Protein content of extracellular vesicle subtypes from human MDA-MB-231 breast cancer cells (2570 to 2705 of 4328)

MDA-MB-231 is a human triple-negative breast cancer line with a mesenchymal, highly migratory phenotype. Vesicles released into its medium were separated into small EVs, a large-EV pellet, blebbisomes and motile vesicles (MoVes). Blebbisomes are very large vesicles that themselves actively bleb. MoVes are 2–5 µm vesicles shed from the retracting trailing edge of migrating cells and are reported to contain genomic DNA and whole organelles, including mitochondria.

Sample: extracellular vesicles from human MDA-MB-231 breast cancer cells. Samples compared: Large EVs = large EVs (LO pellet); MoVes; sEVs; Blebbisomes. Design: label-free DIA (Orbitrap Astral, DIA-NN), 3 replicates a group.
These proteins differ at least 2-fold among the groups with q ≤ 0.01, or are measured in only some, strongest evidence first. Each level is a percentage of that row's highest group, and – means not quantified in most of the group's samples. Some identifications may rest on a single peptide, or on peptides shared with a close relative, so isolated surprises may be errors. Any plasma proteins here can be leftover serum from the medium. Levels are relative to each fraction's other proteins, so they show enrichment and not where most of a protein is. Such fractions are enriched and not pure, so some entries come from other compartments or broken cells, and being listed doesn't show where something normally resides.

symbol,protein,Large EVs,MoVes,sEVs,Blebbisomes
CBR3,Carbonyl reductase [NADPH] 3,32,100,88,84
TSPAN17,Tetraspanin-17,–,13,100,16
MYLK,"Myosin light chain kinase, smooth muscle",100,31,32,28
FUS,RNA-binding protein FUS,56,31,100,92
CPD,Carboxypeptidase D,43,100,55,61
FYN,Tyrosine-protein kinase Fyn,–,48,100,26
NHERF2,Na(+)/H(+) exchange regulatory cofactor NHE-RF2,99,40,100,39
ACYP2,Acylphosphatase-2,77,100,21,100
ST7,Suppressor of tumorigenicity 7 protein,50,100,33,58
TIAL1,Nucleolysin TIAR,36,50,87,100
VPS25,Vacuolar protein-sorting-associated protein 25,59,36,100,49
TRIM24,Transcription intermediary factor 1-alpha,–,14,100,60
SERPINE2,Glia-derived nexin,28,37,100,49
KCMF1,E3 ubiquitin-protein ligase KCMF1,–,10,100,–
TOP2B,DNA topoisomerase 2-beta,35,26,100,33
NTMT1,N-terminal Xaa-Pro-Lys N-methyltransferase 1,20,89,96,100
AHR,Aryl hydrocarbon receptor,–,29,100,35
SF3B6,Splicing factor 3B subunit 6,54,30,100,52
PKD2,Polycystin-2,–,100,22,32
TACSTD2,Tumor-associated calcium signal transducer 2,75,47,100,43
COL1A2,Collagen alpha-2(I) chain,100,15,33,–
ANAPC1,Anaphase-promoting complex subunit 1,41,37,100,50
TCP1,T-complex protein 1 subunit alpha,52,43,100,56
STAT3,Signal transducer and activator of transcription 3,36,84,95,100
TMC8,Transmembrane channel-like protein 8,75,20,100,25
BMPER,BMP-binding endothelial regulator protein,–,21,100,–
MAN1A2,"Mannosyl-oligosaccharide 1,2-alpha-mannosidase IB",74,100,21,30
RPL23,Large ribosomal subunit protein uL14,37,58,100,75
RPL18A,Large ribosomal subunit protein eL20,39,63,100,91
TXNDC17,Thioredoxin domain-containing protein 17,90,97,35,100
PSMD7,26S proteasome non-ATPase regulatory subunit 7,43,40,100,60
CAPZA1,F-actin-capping protein subunit alpha-1,100,94,41,80
SCAMP4,Secretory carrier-associated membrane protein 4,100,88,43,67
PITPNA,Phosphatidylinositol transfer protein alpha isoform,100,62,34,66
MAPK13,Mitogen-activated protein kinase 13,37,26,100,29
ATXN10,Ataxin-10,40,97,62,100
PI4K2B,Phosphatidylinositol 4-kinase type 2-beta,36,40,100,66
S100A8,Protein S100-A8,100,28,14,24
SRSF11,Serine/arginine-rich splicing factor 11,–,–,100,22
RBM39,RNA-binding protein 39,37,25,100,42
TMEM63A,Mechanosensitive cation channel TMEM63A,100,55,42,79
EIF4E,Eukaryotic translation initiation factor 4E,43,37,100,52
LIFR,Leukemia inhibitory factor receptor,31,70,74,100
CDC5L,Cell division cycle 5-like protein,32,26,100,46
STX12,Syntaxin-12,50,31,100,36
IMPA1,Inositol monophosphatase 1,100,63,35,65
DHDDS,Dehydrodolichyl diphosphate synthase complex subunit DHDDS,32,22,100,47
S100A9,Protein S100-A9,100,32,13,21
XPOT,Exportin-T,37,68,100,62
BMP4,Bone morphogenetic protein 4,–,10,100,26
EIF3F,Eukaryotic translation initiation factor 3 subunit F,72,44,100,58
NELFB,Negative elongation factor B,93,26,100,61
TNS3,Tensin-3,30,100,89,87
MARCHF6,E3 ubiquitin-protein ligase MARCHF6,59,100,31,67
LSM3,U6 snRNA-associated Sm-like protein LSm3,100,56,34,59
BACC1,BPTF-associated chromatin complex component 1,66,21,100,33
FAM241A,Uncharacterized protein FAM241A,56,100,–,23
NACA,"Nascent polypeptide-associated complex subunit alpha, muscle-specific form",100,40,68,71
APIP,Methylthioribulose-1-phosphate dehydratase,100,34,22,43
THOC1,THO complex subunit 1,–,–,100,23
ATP6V0D1,V-type proton ATPase subunit d 1,100,73,44,63
TMEM147,BOS complex subunit TMEM147,62,100,–,29
RAB22A,Ras-related protein Rab-22A,43,42,100,49
SPTLC3,Serine palmitoyltransferase 3,66,100,27,72
NASP,Nuclear autoantigenic sperm protein,100,39,34,33
PTPN2,Tyrosine-protein phosphatase non-receptor type 2,–,25,100,30
EXOSC9,Exosome complex component RRP45,100,22,66,45
ECE1,Endothelin-converting enzyme 1,100,100,44,68
ADK,Adenosine kinase,30,48,100,39
GLMP,Glycosylated lysosomal membrane protein,33,59,100,58
SMAD3,Mothers against decapentaplegic homolog 3,29,78,100,55
ATIC,Bifunctional purine biosynthesis protein ATIC,45,45,100,42
GSTP1,Glutathione S-transferase P,100,72,42,87
NDUFA11,NADH dehydrogenase [ubiquinone] 1 alpha subcomplex subunit 11,38,100,–,73
SLC44A1,Choline transporter-like protein 1,73,75,100,42
PSMB5,Proteasome subunit beta type-5,100,56,37,77
MARCHF7,E3 ubiquitin-protein ligase MARCHF7,50,25,100,66
CCT5,T-complex protein 1 subunit epsilon,71,44,100,53
TMEM161B,Transmembrane protein 161B,100,78,27,72
SLC38A9,Neutral amino acid transporter 9,21,28,100,40
MTREX,Exosome RNA helicase MTR4,67,33,100,49
CFL2,Cofilin-2,100,66,36,60
CCDC50,Coiled-coil domain-containing protein 50,41,38,100,30
MAFF,Transcription factor MafF,–,–,100,19
SYT2,Synaptotagmin-2,27,24,100,19
UNC13D,Protein unc-13 homolog D,39,80,73,100
STXBP3,Syntaxin-binding protein 3,50,52,100,39
NUMBL,Numb-like protein,–,19,100,28
GPR180,Integral membrane protein GPR180,37,100,13,61
ARL8A,ADP-ribosylation factor-like protein 8A,25,36,100,38
UNC93B1,Protein unc-93 homolog B1,100,81,31,40
GALE,UDP-glucose 4-epimerase,31,49,100,45
RRM2,Ribonucleoside-diphosphate reductase subunit M2,72,100,40,88
SUCO,SUN domain-containing ossification factor,78,100,–,35
FBXL18,F-box/LRR-repeat protein 18,43,37,100,44
DHX29,ATP-dependent RNA helicase DHX29,36,45,100,56
TRABD,TraB domain-containing protein,–,75,23,100
APBB1IP,Amyloid beta A4 precursor protein-binding family B member 1-interacting protein,31,65,100,28
GRAMD1A,Protein Aster-A,100,29,–,18
EIF2B3,Translation initiation factor eIF2B subunit gamma,27,45,100,51
STX10,Syntaxin-10,39,24,100,55
TOMM40L,Mitochondrial import receptor subunit TOM40B,50,100,–,52
VPS18,Vacuolar protein sorting-associated protein 18 homolog,24,35,100,57
WDR46,WD repeat-containing protein 46,100,30,19,12
DIAPH1,Protein diaphanous homolog 1,45,70,48,100
ARHGAP29,Rho GTPase-activating protein 29,35,100,66,77
ADRM1,Proteasomal ubiquitin receptor ADRM1,26,59,40,100
KDELR1,ER lumen protein-retaining receptor 1,100,63,22,43
BRD4,Bromodomain-containing protein 4,–,19,100,34
MYOF,Myoferlin,100,74,43,65
DPP7,Dipeptidyl peptidase 2,94,100,34,90
RPL28,Large ribosomal subunit protein eL28,33,39,100,53
TMEM231,Transmembrane protein 231,48,100,21,44
STRN,Striatin,100,36,81,34
WBP1L,WW domain binding protein 1-like,–,29,100,71
SLC35A1,CMP-sialic acid transporter,36,100,33,36
MDN1,Midasin,47,28,100,40
HERC2,E3 ubiquitin-protein ligase HERC2,27,22,100,32
SLPI,Antileukoproteinase,100,10,–,23
THOC2,THO complex subunit 2,24,25,100,35
PAG1,Phosphoprotein associated with glycosphingolipid-enriched microdomains 1,45,62,100,25
TMEM106B,Transmembrane protein 106B,48,37,100,65
DNAJC25,DnaJ homolog subfamily C member 25,31,52,21,100
MYADM,Myeloid-associated differentiation marker,49,100,36,58
BCL2L12,Bcl-2-like protein 12,31,100,41,56
HNRNPH1,Heterogeneous nuclear ribonucleoprotein H,44,31,100,54
SNRPE,Small nuclear ribonucleoprotein E,100,38,85,66
AARS1,"Alanine--tRNA ligase, cytoplasmic",43,72,100,66
REEP5,Receptor expression-enhancing protein 5,97,100,30,64
FLOT2,Flotillin-2,50,45,100,57
GLRX,Glutaredoxin-1,94,78,30,100
VPS36,Vacuolar protein-sorting-associated protein 36,32,35,100,34
PTRH2,"Peptidyl-tRNA hydrolase 2, mitochondrial",55,37,95,100
PIP4K2C,Phosphatidylinositol 5-phosphate 4-kinase type-2 gamma,31,100,47,77
CDK5RAP1,Mitochondrial tRNA methylthiotransferase CDK5RAP1,30,100,–,38
APBB2,Amyloid beta precursor protein binding family B member 2,35,46,100,88